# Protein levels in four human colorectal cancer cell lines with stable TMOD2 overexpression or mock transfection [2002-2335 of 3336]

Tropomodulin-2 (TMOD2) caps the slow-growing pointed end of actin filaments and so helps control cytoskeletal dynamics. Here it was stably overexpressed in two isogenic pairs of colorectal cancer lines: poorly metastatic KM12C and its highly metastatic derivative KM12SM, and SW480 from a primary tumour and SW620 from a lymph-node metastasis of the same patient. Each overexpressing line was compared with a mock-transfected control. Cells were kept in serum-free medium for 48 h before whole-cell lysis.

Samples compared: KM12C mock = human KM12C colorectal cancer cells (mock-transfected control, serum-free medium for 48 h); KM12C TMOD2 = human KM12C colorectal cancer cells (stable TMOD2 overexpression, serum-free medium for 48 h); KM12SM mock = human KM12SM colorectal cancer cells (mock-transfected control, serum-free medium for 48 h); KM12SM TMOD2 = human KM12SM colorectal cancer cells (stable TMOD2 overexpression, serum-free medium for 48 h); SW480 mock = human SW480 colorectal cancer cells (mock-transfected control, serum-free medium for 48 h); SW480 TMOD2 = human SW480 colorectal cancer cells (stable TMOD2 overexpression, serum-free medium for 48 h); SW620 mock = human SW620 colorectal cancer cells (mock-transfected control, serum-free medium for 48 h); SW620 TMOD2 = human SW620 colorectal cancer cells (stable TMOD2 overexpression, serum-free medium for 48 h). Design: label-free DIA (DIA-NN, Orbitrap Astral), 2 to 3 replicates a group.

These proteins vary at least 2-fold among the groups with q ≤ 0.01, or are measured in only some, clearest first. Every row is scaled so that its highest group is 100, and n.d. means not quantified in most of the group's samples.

gene	name	KM12C mock	KM12C TMOD2	KM12SM mock	KM12SM TMOD2	SW480 mock	SW480 TMOD2	SW620 mock	SW620 TMOD2
CRYZ	Quinone oxidoreductase	96	97	100	68	53	47	95	83
ACADSB	Short/branched chain specific acyl-CoA dehydrogenase, mitochondrial	76	62	70	100	46	62	48	53
CALM1/CALM2/CALM3	Calmodulin-1	86	74	79	83	100	70	34	55
CDC42EP3	Cdc42 effector protein 3	21	n.d.	n.d.	n.d.	100	45	38	16
PCSK9	Proprotein convertase subtilisin/kexin type 9	55	65	90	100	n.d.	12	n.d.	60
DUS1L	tRNA-dihydrouridine(16/17) synthase [NAD(P)(+)]-like	56	45	32	35	49	50	94	100
RPS6KA3	Ribosomal protein S6 kinase alpha-3	53	47	60	71	56	59	100	100
DGLUCY	D-glutamate cyclase, mitochondrial	100	73	74	84	49	39	n.d.	17
SRP19	Signal recognition particle 19 kDa protein	100	86	80	74	33	54	95	81
USP47	Ubiquitin carboxyl-terminal hydrolase 47	46	49	49	46	74	75	91	100
STX8	Syntaxin-8	47	47	53	49	84	80	94	100
PEX14	Peroxisomal membrane protein PEX14	76	100	89	72	36	46	69	60
GPAA1	GPI-anchor transamidase component GPAA1	92	100	93	65	46	64	36	55
CUL2	Cullin-2	77	89	100	94	49	59	71	67
CISD2	CDGSH iron-sulfur domain-containing protein 2	100	92	74	55	55	68	48	50
PMS1	PMS1 protein homolog 1	21	n.d.	n.d.	n.d.	86	100	97	93
MTERF4	Transcription termination factor 4, mitochondrial	81	60	35	29	51	65	100	92
ZC3H18	Zinc finger CCCH domain-containing protein 18	52	52	41	54	83	100	67	72
EXOC3	Exocyst complex component 3	62	43	46	49	80	74	92	100
VDR	Vitamin D3 receptor	32	33	n.d.	21	90	100	30	20
ZDHHC13	Palmitoyltransferase ZDHHC13	100	82	53	97	43	38	53	53
QRSL1	Glutamyl-tRNA(Gln) amidotransferase subunit A, mitochondrial	68	77	100	72	39	40	45	49
GRSF1	G-rich sequence factor 1	81	76	100	45	50	56	77	74
PARVB	Beta-parvin	70	50	34	47	70	98	65	100
LRRK1	Leucine-rich repeat serine/threonine-protein kinase 1	53	25	59	100	96	50	55	36
STAT6	Signal transducer and activator of transcription 6	68	70	78	100	38	48	37	29
ISYNA1	Inositol-3-phosphate synthase 1	43	37	n.d.	n.d.	71	100	n.d.	28
TMEM70	Transmembrane protein 70, mitochondrial	53	73	100	90	53	38	49	56
ARPIN	Arpin	100	82	46	68	40	50	59	78
KIFAP3	Kinesin-associated protein 3	73	78	100	91	46	32	52	49
KIAA1671	Uncharacterized protein KIAA1671	100	81	48	42	50	45	54	52
DNAH8	Dynein axonemal heavy chain 8	50	99	95	100	80	45	52	36
UBAP2	Ubiquitin-associated protein 2	52	69	55	35	95	100	65	69
MAPKAPK3	MAP kinase-activated protein kinase 3	53	52	47	47	100	90	57	66
CAMK2G	Calcium/calmodulin-dependent protein kinase type II subunit gamma	92	96	89	83	35	47	95	100
PTEN	Phosphatidylinositol 3,4,5-trisphosphate 3-phosphatase and dual-specificity protein phosphatase PTEN	n.d.	n.d.	n.d.	n.d.	24	29	71	100
CAV2	Caveolin-2	71	70	62	97	14	44	68	100
SDF4	45 kDa calcium-binding protein	100	71	53	54	41	57	69	52
GRPEL1	GrpE protein homolog 1, mitochondrial	75	100	84	46	50	49	65	66
TRMT1L	tRNA (guanine(27)-N(2))-dimethyltransferase	93	100	100	97	52	52	43	56
ATP6V0A1	V-type proton ATPase 116 kDa subunit a 1	74	100	84	81	59	64	58	39
VAV2	Guanine nucleotide exchange factor VAV2	96	100	67	66	38	42	65	48
EFHD2	EF-hand domain-containing protein D2	77	57	74	40	52	56	100	98
HMGN5	High mobility group nucleosome-binding domain-containing protein 5	37	40	84	37	n.d.	n.d.	87	100
AARSD1	Alanyl-tRNA editing protein Aarsd1	55	47	38	41	74	66	100	82
RAB12	Ras-related protein Rab-12	35	33	31	30	100	85	39	53
ABRAXAS2	BRISC complex subunit Abraxas 2	83	95	100	95	45	50	66	64
MYO1G	Unconventional myosin-Ig	80	97	58	87	100	79	56	25
POLR3D	DNA-directed RNA polymerase III subunit RPC4	67	60	79	100	28	41	67	81
SRC	Proto-oncogene tyrosine-protein kinase Src	47	63	100	91	39	44	66	69
TASOR	Protein TASOR	50	42	56	59	95	94	99	100
UBTF	Nucleolar transcription factor 1	79	76	85	100	71	92	50	55
VTI1B	Vesicle transport through interaction with t-SNAREs homolog 1B	44	54	34	46	100	98	85	96
AMT	Aminomethyltransferase, mitochondrial	n.d.	n.d.	n.d.	n.d.	24	n.d.	73	100
CSNK2A2	Casein kinase II subunit alpha'	53	51	50	66	69	66	91	100
UBE2Q1	Ubiquitin-conjugating enzyme E2 Q1	29	38	60	34	63	63	74	100
AKAP8	A-kinase anchor protein 8	40	100	78	88	61	63	63	76
GPSM2	G-protein-signaling modulator 2	19	24	n.d.	n.d.	78	100	44	33
RRP15	RRP15-like protein	63	81	67	43	100	76	82	98
CNPY2	Protein canopy homolog 2	40	63	73	63	54	70	100	94
TPP1	Tripeptidyl-peptidase 1	35	54	43	68	100	92	56	73
STEAP3	Metalloreductase STEAP3	100	73	27	63	36	38	23	28
TNS4	Tensin-4	71	43	100	94	61	71	42	45
EHD2	EH domain-containing protein 2	30	48	100	40	16	n.d.	n.d.	n.d.
STIM1	Stromal interaction molecule 1	44	42	100	85	94	83	91	98
RIN1	Ras and Rab interactor 1	99	89	52	83	40	48	64	100
AHCYL1	S-adenosylhomocysteine hydrolase-like protein 1	88	100	75	66	46	46	46	53
MRPL54	Large ribosomal subunit protein mL54	97	98	53	71	36	59	100	90
CXADR	Coxsackievirus and adenovirus receptor	45	50	46	91	96	100	39	29
PYCR1	Pyrroline-5-carboxylate reductase 1, mitochondrial	74	71	88	62	43	39	98	100
ACTMAP	Actin maturation protease	100	86	60	62	37	38	60	35
BCAS2	Pre-mRNA-splicing factor SPF27	34	92	40	39	80	89	100	83
ARHGAP11A	Rho GTPase-activating protein 11A	37	74	74	28	62	86	86	100
RAB19	Ras-related protein Rab-19	82	71	100	59	39	20	n.d.	n.d.
TAF6L	TAF6-like RNA polymerase II p300/CBP-associated factor-associated factor 65 kDa subunit 6L	56	51	36	33	82	89	85	100
RBM27	RNA-binding protein 27	44	39	45	59	87	100	79	83
WDR75	WD repeat-containing protein 75	36	55	62	39	64	59	100	59
BLOC1S3	Biogenesis of lysosome-related organelles complex 1 subunit 3	61	52	45	30	100	93	99	69
PHLDB3	Pleckstrin homology-like domain family B member 3	55	72	93	77	49	100	n.d.	16
ALDH16A1	Aldehyde dehydrogenase family 16 member A1	100	71	45	77	88	98	81	81
MYO5B	Unconventional myosin-Vb	78	100	68	81	41	31	55	43
AACS	Acetoacetyl-CoA synthetase	100	95	54	63	50	48	56	50
SLC27A3	Long-chain fatty acid transport protein 3	50	72	86	100	47	84	40	32
TFG	Protein TFG	90	100	67	84	56	48	65	56
DNAJA1	DnaJ homolog subfamily A member 1	79	92	63	50	64	74	99	100
PPP3R1	Calcineurin subunit B type 1	49	99	100	78	95	83	59	29
UCK2	Uridine-cytidine kinase 2	85	100	84	36	96	96	86	92
CTTNBP2NL	CTTNBP2 N-terminal-like protein	95	100	96	74	36	42	72	56
DOCK1	Dedicator of cytokinesis protein 1	96	100	93	93	43	41	49	50
ANKH	Mineralization regulator ANKH	n.d.	n.d.	24	44	72	77	100	94
PPT2	Lysosomal thioesterase PPT2	65	42	48	33	31	52	99	100
PSMG1	Proteasome assembly chaperone 1	50	57	57	65	99	100	74	61
GSDMB	Gasdermin-B	37	100	70	45	n.d.	n.d.	n.d.	n.d.
MTA2	Metastasis-associated protein MTA2	48	51	61	71	81	69	78	100
CZIB	CXXC motif containing zinc binding protein	72	95	43	35	82	91	100	97
AKAP9	A-kinase anchor protein 9	71	62	63	72	95	100	52	44
TMED7	Transmembrane emp24 domain-containing protein 7	74	83	85	100	49	43	49	51
BTF3	Transcription factor BTF3	85	78	60	49	80	68	100	98
ARL8A	ADP-ribosylation factor-like protein 8A	73	78	41	59	62	69	100	96
PTPN12	Tyrosine-protein phosphatase non-receptor type 12	53	49	62	63	98	100	51	44
DR1	Protein Dr1	42	51	48	31	51	51	100	88
PIN1	Peptidyl-prolyl cis-trans isomerase NIMA-interacting 1	86	69	83	100	49	52	41	54
AGFG2	Arf-GAP domain and FG repeat-containing protein 2	34	36	50	28	100	90	50	67
APEX2	DNA-(apurinic or apyrimidinic site) endonuclease 2	42	28	36	31	100	95	79	98
FCHO2	F-BAR domain only protein 2	75	86	87	100	42	61	43	37
RAB30	Ras-related protein Rab-30	n.d.	n.d.	16	n.d.	n.d.	n.d.	100	70
WBP2	WW domain-binding protein 2	47	58	54	38	100	91	55	80
PGGT1B	Geranylgeranyl transferase type-1 subunit beta	35	46	69	76	93	100	72	63
CTDSPL	CTD small phosphatase-like protein	27	28	42	42	74	100	12	39
PRC1	Protein regulator of cytokinesis 1	92	100	80	59	67	75	44	62
NCK1	SH2/SH3 adapter protein NCK1	67	63	97	86	58	100	47	44
CLIP2	CAP-Gly domain-containing linker protein 2	53	47	65	46	58	56	87	100
IRF3	Interferon regulatory factor 3	71	80	75	91	100	96	42	62
UBAC2	Ubiquitin-associated domain-containing protein 2	45	67	63	77	52	57	100	84
MAN1A1	Mannosyl-oligosaccharide 1,2-alpha-mannosidase IA	n.d.	24	28	28	24	42	100	22
MRPL41	Large ribosomal subunit protein mL41	100	86	67	71	53	47	64	67
CEP78	Centrosomal protein of 78 kDa	32	33	20	27	100	81	43	53
GLA	Alpha-galactosidase A	69	86	74	50	78	100	84	94
C1orf198	Uncharacterized protein C1orf198	31	36	39	45	63	57	53	100
VANGL1	Vang-like protein 1	100	94	68	62	31	51	32	58
BUD13	BUD13 homolog	41	50	72	74	100	95	98	95
IFT81	Intraflagellar transport protein 81 homolog	40	32	66	100	53	64	44	46
DARS2	Aspartate--tRNA ligase, mitochondrial	90	81	84	79	100	84	45	52
ERICH1	Glutamate-rich protein 1	67	80	100	79	36	22	85	99
SRCAP	Helicase SRCAP	48	58	45	36	77	72	70	100
PSMF1	Proteasome inhibitor PI31 subunit	74	72	46	58	72	72	84	100
ANKRD17	Ankyrin repeat domain-containing protein 17	61	59	54	35	53	45	100	98
TAPBP	Tapasin	42	71	73	73	100	91	58	64
HOOK3	Protein Hook homolog 3	29	30	61	100	45	30	41	44
PLXNB2	Plexin-B2	100	89	79	91	59	63	46	52
CIRBP	Cold-inducible RNA-binding protein	83	88	38	42	44	49	79	100
MORF4L2	Mortality factor 4-like protein 2	45	56	40	34	80	56	91	100
ZGPAT	Zinc finger CCCH-type with G patch domain-containing protein	31	28	33	29	100	87	68	64
HABP4	Intracellular hyaluronan-binding protein 4	100	68	63	65	79	93	32	73
LRRC57	Leucine-rich repeat-containing protein 57	81	71	97	100	55	50	50	56
DOCK4	Dedicator of cytokinesis protein 4	24	18	40	40	100	92	44	33
ATXN10	Ataxin-10	47	50	72	69	61	60	100	83
RHOT2	Mitochondrial Rho GTPase 2	87	87	100	68	52	53	43	50
UTRN	Utrophin	73	68	82	100	65	71	65	36
RAD50	DNA repair protein RAD50	61	59	48	62	100	92	80	87
TRADD	Tumor necrosis factor receptor type 1-associated DEATH domain protein	37	37	38	59	41	35	100	77
LCN2	Neutrophil gelatinase-associated lipocalin	20	36	23	n.d.	100	44	n.d.	n.d.
CASP2	Caspase-2	28	33	n.d.	39	100	84	84	99
POLR3A	DNA-directed RNA polymerase III subunit RPC1	74	82	100	98	51	47	86	90
BCS1L	Mitochondrial chaperone BCS1	75	100	67	46	42	51	54	54
PRP4K	Serine/threonine-protein kinase PRP4 homolog	59	56	48	57	88	95	100	81
NPM3	Nucleoplasmin-3	59	100	59	73	43	37	93	50
MCMBP	Mini-chromosome maintenance complex-binding protein	48	59	51	63	72	77	100	100
HTATIP2	Protein HTATIP2	47	55	70	64	100	84	46	58
CTSA	Lysosomal protective protein	76	73	100	73	42	56	48	35
CMTR1	Cap-specific mRNA (nucleoside-2'-O-)-methyltransferase 1	89	100	94	86	55	61	49	62
CD2AP	CD2-associated protein	65	61	62	49	76	88	100	95
SMAD3	Mothers against decapentaplegic homolog 3	35	48	30	34	45	63	100	83
CNPY4	Protein canopy homolog 4	n.d.	n.d.	n.d.	n.d.	100	89	36	27
PSMD9	26S proteasome non-ATPase regulatory subunit 9	86	92	100	76	61	46	61	62
WASHC3	WASH complex subunit 3	40	47	40	54	100	89	81	83
HELZ2	3'-5' exoribonuclease HELZ2	55	100	39	35	77	73	49	42
MGAT2	Alpha-1,6-mannosyl-glycoprotein 2-beta-N-acetylglucosaminyltransferase	82	99	100	95	37	68	76	80
PRMT7	Protein arginine N-methyltransferase 7	48	47	44	55	41	29	76	100
DSTN	Destrin	56	45	60	57	88	87	100	95
STX1A	Syntaxin-1A	n.d.	n.d.	n.d.	n.d.	14	100	n.d.	n.d.
HSDL1	Inactive hydroxysteroid dehydrogenase-like protein 1	35	33	62	43	100	82	43	47
SDE2	Splicing regulator SDE2	45	59	84	36	66	86	99	100
ATP5MF	ATP synthase F(0) complex subunit f, mitochondrial	65	88	94	100	43	49	53	55
FDPS	Farnesyl pyrophosphate synthase	82	88	67	100	77	67	50	58
TAX1BP1	Tax1-binding protein 1	100	99	62	84	66	56	52	40
TOP2B	DNA topoisomerase 2-beta	40	51	100	87	37	41	45	37
ZMPSTE24	CAAX prenyl protease 1 homolog	91	100	88	81	50	56	77	65
BICC1	Protein bicaudal C homolog 1	n.d.	n.d.	n.d.	n.d.	31	20	100	47
TRIM32	E3 ubiquitin-protein ligase TRIM32	100	94	100	96	62	65	50	38
ARPC5	Actin-related protein 2/3 complex subunit 5	100	98	70	81	55	48	68	72
CEP170	Centrosomal protein of 170 kDa	51	44	71	49	61	61	100	84
PLEKHA7	Pleckstrin homology domain-containing family A member 7	55	61	55	73	57	37	96	100
IFT74	Intraflagellar transport protein 74 homolog	39	37	71	100	68	57	52	47
PDCD5	Programmed cell death protein 5	52	74	50	63	100	86	77	70
IVD	Isovaleryl-CoA dehydrogenase, mitochondrial	86	67	66	100	54	46	65	61
PML	Protein PML	67	100	47	71	86	93	60	77
C1orf226	Uncharacterized protein C1orf226	88	89	95	82	100	92	n.d.	17
PIK3R1	Phosphatidylinositol 3-kinase regulatory subunit alpha	100	97	75	93	49	61	57	50
CDC34	Ubiquitin-conjugating enzyme E2 R1	56	74	49	42	76	58	96	100
BOP1	Ribosome biogenesis protein BOP1	71	73	48	50	94	100	67	77
SLC44A1	Choline transporter-like protein 1	100	84	91	92	68	48	47	44
CHST14	Carbohydrate sulfotransferase 14	26	38	42	28	74	100	64	83
AKR1C2/AKR1C1	Aldo-keto reductase family 1 member C2	n.d.	40	38	19	n.d.	n.d.	40	100
SNF8	Vacuolar-sorting protein SNF8	41	42	28	38	47	66	100	50
BST2	Bone marrow stromal antigen 2	n.d.	50	n.d.	n.d.	25	100	n.d.	n.d.
PRKACA	cAMP-dependent protein kinase catalytic subunit alpha	73	63	47	54	91	89	95	100
SDF2L1	Stromal cell-derived factor 2-like protein 1	100	97	69	74	43	48	71	66
UFC1	Ubiquitin-fold modifier-conjugating enzyme 1	66	77	74	42	58	48	92	100
VMA12	Vacuolar ATPase assembly protein VMA12	74	54	43	30	87	100	77	61
ANKRD52	Serine/threonine-protein phosphatase 6 regulatory ankyrin repeat subunit C	74	72	50	48	34	37	100	91
HEBP2	Heme-binding protein 2	50	90	54	15	56	42	100	58
DCAF16	DDB1- and CUL4-associated factor 16	30	55	33	61	66	41	98	100
STEAP1	STEAP1 protein	24	32	26	29	57	70	57	100
MYO5A	Unconventional myosin-Va	57	42	27	n.d.	88	100	54	37
SIL1	Nucleotide exchange factor SIL1	100	82	84	20	34	49	41	42
DDX52	Probable ATP-dependent RNA helicase DDX52	62	65	47	53	99	100	75	72
TMEM181	Transmembrane protein 181	96	89	86	100	65	57	46	33
RAD54B	DNA repair and recombination protein RAD54B	25	52	100	56	81	61	64	97
CCDC93	Coiled-coil domain-containing protein 93	67	56	49	52	100	98	47	45
GIGYF1	GRB10-interacting GYF protein 1	45	27	55	30	100	94	39	27
SEC23A	Protein transport protein Sec23A	100	100	77	89	53	47	68	74
PHF3	PHD finger protein 3	39	43	93	100	66	77	72	78
RAB43	Ras-related protein Rab-43	38	30	53	47	63	100	47	34
GPX7	Glutathione peroxidase 7	n.d.	29	n.d.	n.d.	100	66	46	40
XRN1	5'-3' exoribonuclease 1	43	40	61	67	100	81	53	64
TEKT5	Tektin-5	40	59	75	100	49	16	27	40
MTG1	Mitochondrial ribosome-associated GTPase 1	83	100	26	60	51	76	53	54
RAB29	Ras-related protein Rab-7L1	87	100	99	100	55	54	33	39
PPIA	Peptidyl-prolyl cis-trans isomerase A	59	70	54	61	100	92	78	50
PADI1	Protein-arginine deiminase type-1	n.d.	n.d.	n.d.	n.d.	100	56	n.d.	18
RPS6KA4	Ribosomal protein S6 kinase alpha-4	100	99	40	80	74	82	68	74
SLC39A11	Zinc transporter ZIP11	100	100	16	54	53	n.d.	57	36
MAP1S	Microtubule-associated protein 1S	97	99	49	100	65	76	77	69
CDC42EP1	Cdc42 effector protein 1	72	75	100	86	n.d.	32	31	28
SP3	Transcription factor Sp3	44	55	26	27	100	76	92	90
ITPRID2	Protein ITPRID2	39	39	49	42	43	51	97	100
SDC4	Syndecan-4	28	21	76	44	100	62	31	55
TP53I11	Tumor protein p53-inducible protein 11	77	100	89	71	24	31	n.d.	n.d.
TMX3	Protein disulfide-isomerase TMX3	50	46	61	57	98	93	92	100
MUTYH	Adenine DNA glycosylase	71	55	62	100	26	31	52	34
PLCG1	1-phosphatidylinositol 4,5-bisphosphate phosphodiesterase gamma-1	74	66	49	46	72	74	98	100
RPAP3	RNA polymerase II-associated protein 3	51	48	59	53	87	100	97	90
RAB13	Ras-related protein Rab-13	91	81	100	62	44	63	39	56
LIN7C	Protein lin-7 homolog C	50	68	74	52	100	93	86	60
KLK6	Kallikrein-6	n.d.	n.d.	n.d.	n.d.	75	100	20	44
RBM12B	RNA-binding protein 12B	65	96	100	42	71	82	91	76
GCA	Grancalcin	80	100	47	77	61	65	33	53
MME	Neprilysin	n.d.	n.d.	n.d.	n.d.	n.d.	n.d.	100	22
AFG1L	AFG1-like ATPase	55	51	50	100	30	32	34	29
PSMD10	26S proteasome non-ATPase regulatory subunit 10	56	47	66	63	69	56	88	100
UNC119B	Protein unc-119 homolog B	67	52	51	30	72	100	61	63
PKP4	Plakophilin-4	100	89	65	85	53	60	54	40
PMS2	Mismatch repair endonuclease PMS2	n.d.	n.d.	n.d.	n.d.	100	85	37	30
SHCBP1	SHC SH2 domain-binding protein 1	36	50	48	39	67	83	68	100
SBNO1	Protein strawberry notch homolog 1	92	94	99	100	48	61	53	58
ADAT3	Probable inactive tRNA-specific adenosine deaminase-like protein 3	58	73	65	43	14	60	100	85
C2CD5	C2 domain-containing protein 5	53	44	50	67	56	62	92	100
TNIK	TRAF2 and NCK-interacting protein kinase	79	85	100	75	58	49	48	78
MAPK12	Mitogen-activated protein kinase 12	61	27	n.d.	53	80	87	93	100
HUS1	Checkpoint protein HUS1	42	47	34	49	84	61	100	86
RABEP1	Rab GTPase-binding effector protein 1	51	47	50	45	60	62	100	100
ERAP2	Endoplasmic reticulum aminopeptidase 2	77	93	100	88	n.d.	n.d.	22	n.d.
NAE1	NEDD8-activating enzyme E1 regulatory subunit	49	47	62	63	83	74	91	100
MAP7D2	MAP7 domain-containing protein 2	n.d.	n.d.	n.d.	n.d.	100	87	43	61
PCCA	Propionyl-CoA carboxylase alpha chain, mitochondrial	58	76	47	100	52	50	70	70
B3GNT7	UDP-GlcNAc:betaGal beta-1,3-N-acetylglucosaminyltransferase 7	100	24	71	54	n.d.	n.d.	n.d.	n.d.
TRIM21	E3 ubiquitin-protein ligase TRIM21	69	100	42	67	51	35	57	51
RRN3	RNA polymerase I-specific transcription initiation factor RRN3	41	49	39	35	45	41	100	83
GAR1	H/ACA ribonucleoprotein complex subunit 1	59	75	100	48	52	51	58	55
CD81	CD81 antigen	25	23	18	38	100	59	86	86
PLEKHA2	Pleckstrin homology domain-containing family A member 2	40	27	46	100	44	54	51	39
DNPEP	Aspartyl aminopeptidase	87	77	61	68	100	100	60	49
C11orf54	Ester hydrolase C11orf54	50	74	58	100	78	66	90	77
SLC30A1	Proton-coupled zinc antiporter SLC30A1	89	87	83	99	53	32	62	100
ENOPH1	Enolase-phosphatase E1	96	95	88	47	62	60	94	100
SEZ6L2	Seizure 6-like protein 2	40	57	57	65	60	100	38	31
EMG1	Ribosomal RNA small subunit methyltransferase NEP1	45	71	87	70	100	93	59	67
MORC3	MORC family CW-type zinc finger protein 3	64	72	45	80	97	100	59	58
MPST	3-mercaptopyruvate sulfurtransferase	89	100	61	62	44	52	82	86
ARFIP1	Arfaptin-1	68	67	93	60	50	48	100	96
UFD1	Ubiquitin recognition factor in ER-associated degradation protein 1	72	79	56	46	100	93	80	84
NOL10	Nucleolar protein 10	64	86	89	71	94	100	59	45
NIPSNAP3A	Protein NipSnap homolog 3A	100	85	54	61	50	48	89	72
DENND10	DENN domain-containing protein 10	90	80	100	74	74	83	n.d.	32
IDH3G	Isocitrate dehydrogenase [NAD] subunit gamma, mitochondrial	100	80	55	53	59	63	45	51
SGTA	Small glutamine-rich tetratricopeptide repeat-containing protein alpha	46	80	58	63	78	81	100	73
ARHGAP21	Rho GTPase-activating protein 21	72	49	100	86	56	30	43	38
APPL2	DCC-interacting protein 13-beta	79	65	100	76	42	48	37	48
LGALS9	Galectin-9	n.d.	100	n.d.	41	n.d.	n.d.	n.d.	16
CHST11	Carbohydrate sulfotransferase 11	43	n.d.	n.d.	n.d.	100	99	20	32
GFM2	Ribosome-releasing factor 2, mitochondrial	95	93	77	100	44	47	73	76
PTPRK	Receptor-type tyrosine-protein phosphatase kappa	78	72	82	100	31	34	65	42
ARHGEF12	Rho guanine nucleotide exchange factor 12	56	45	57	68	45	55	83	100
COX7A2L	Cytochrome c oxidase subunit 7A2-like, mitochondrial	80	95	83	100	61	53	56	39
BABAM2	BRISC and BRCA1-A complex member 2	89	93	95	100	44	45	48	52
CD59	CD59 glycoprotein	61	42	42	43	100	94	45	49
RABL6	Rab-like protein 6	57	42	52	52	75	89	98	100
OPHN1	Oligophrenin-1	38	18	57	55	66	100	82	72
FAM83H	Protein FAM83H	100	97	98	76	71	72	43	50
CARHSP1	Calcium-regulated heat-stable protein 1	34	52	59	58	96	91	100	68
PFDN6	Prefoldin subunit 6	49	66	77	66	100	91	92	94
NDUFB1	NADH dehydrogenase [ubiquinone] 1 beta subcomplex subunit 1	68	59	40	100	33	33	38	36
PRKAA1	5'-AMP-activated protein kinase catalytic subunit alpha-1	100	70	88	77	49	54	58	58
SCN5A	Sodium channel protein type 5 subunit alpha	54	32	39	32	100	97	62	98
EPS8L1	Epidermal growth factor receptor kinase substrate 8-like protein 1	35	45	23	n.d.	65	100	58	47
GDE1	Glycerophosphodiester phosphodiesterase 1	100	56	66	46	61	30	30	26
TMX4	Thioredoxin-related transmembrane protein 4	43	55	51	39	79	87	100	91
SLC44A2	Choline transporter-like protein 2	24	28	100	44	48	68	n.d.	n.d.
MRPS11	Small ribosomal subunit protein uS11m	100	65	63	74	26	38	53	48
MARS2	Methionine--tRNA ligase, mitochondrial	100	81	66	57	42	42	51	56
ERBIN	Erbin	69	60	80	100	47	50	41	43
SELENOH	Selenoprotein H	64	60	84	85	35	30	65	100
RPP25L	Ribonuclease P protein subunit p25-like protein	87	79	63	96	88	100	52	29
EXTL2	Exostosin-like 2	100	92	81	84	58	27	68	87
FAF1	FAS-associated factor 1	50	56	64	52	70	65	97	100
HBS1L	HBS1-like protein	56	68	100	70	50	48	96	73
UGGT2	UDP-glucose:glycoprotein glucosyltransferase 2	62	57	58	56	36	30	100	95
FKBP11	Peptidyl-prolyl cis-trans isomerase FKBP11	43	51	63	70	93	100	96	66
RNASEH2C	Ribonuclease H2 subunit C	14	45	n.d.	39	49	29	100	61
DNASE2	Deoxyribonuclease-2-alpha	66	56	100	70	86	80	70	45
RABGAP1	Rab GTPase-activating protein 1	59	45	59	67	100	91	65	70
BCHE	Cholinesterase	100	84	n.d.	n.d.	n.d.	n.d.	25	17
TSEN34	tRNA-splicing endonuclease subunit Sen34	41	43	39	42	100	76	45	58
CD46	Membrane cofactor protein	71	71	46	64	62	57	76	100
CCDC77	Coiled-coil domain-containing protein 77	19	44	100	94	58	37	22	39
SPAG7	Sperm-associated antigen 7	47	53	56	48	48	47	92	100
MX2	Interferon-induced GTP-binding protein Mx2	n.d.	100	n.d.	n.d.	84	n.d.	14	38
TDP2	Tyrosyl-DNA phosphodiesterase 2	39	40	52	46	75	74	100	98
ITGB5	Integrin beta-5	49	37	53	53	90	100	43	48
SNRPA	U1 small nuclear ribonucleoprotein A	50	58	66	46	90	92	100	66
CDK18	Cyclin-dependent kinase 18	100	87	77	35	56	26	n.d.	n.d.
SLC25A25	Mitochondrial adenyl nucleotide antiporter SLC25A25	65	70	100	37	71	44	41	49
JTB	Protein JTB	94	100	88	78	55	43	53	55
SYN1	Synapsin-1	n.d.	n.d.	n.d.	n.d.	32	100	n.d.	n.d.
GLT8D1	Glycosyltransferase 8 domain-containing protein 1	48	35	53	100	35	30	38	42
SLC12A9	Solute carrier family 12 member 9	98	86	58	90	84	100	33	29
TMEM87B	Transmembrane protein 87B	100	84	63	66	61	95	34	25
ATP8B1	Phospholipid-transporting ATPase IC	96	100	86	84	n.d.	n.d.	27	n.d.
HMBS	Porphobilinogen deaminase	81	65	71	100	41	41	45	48
HDDC3	Guanosine-3',5'-bis(diphosphate) 3'-pyrophosphohydrolase MESH1	91	99	52	100	46	45	54	42
ATG5	Autophagy protein 5	79	100	80	67	49	51	46	45
NDUFS5	NADH dehydrogenase [ubiquinone] iron-sulfur protein 5	68	68	49	88	65	44	74	100
NIPBL	Nipped-B-like protein	52	47	79	68	58	68	88	100
NCK2	Cytoplasmic protein NCK2	100	60	65	45	43	51	38	28
CEP44	Centrosomal protein of 44 kDa	20	37	71	55	79	100	44	58
GOLM2	Protein GOLM2	99	72	68	100	48	31	58	60
USP8	Ubiquitin carboxyl-terminal hydrolase 8	46	58	75	56	97	80	86	100
ISOC2	Isochorismatase domain-containing protein 2	90	53	24	68	100	62	81	61
PRDM2	PR domain zinc finger protein 2	n.d.	n.d.	80	100	27	34	34	35
LRRC41	Leucine-rich repeat-containing protein 41	67	86	47	39	23	40	70	100
PDCD2L	Programmed cell death protein 2-like	44	75	48	67	100	94	83	84
SHROOM1	Protein Shroom1	40	36	43	46	79	100	75	85
GOSR2	Golgi SNAP receptor complex member 2	44	38	19	22	87	72	100	62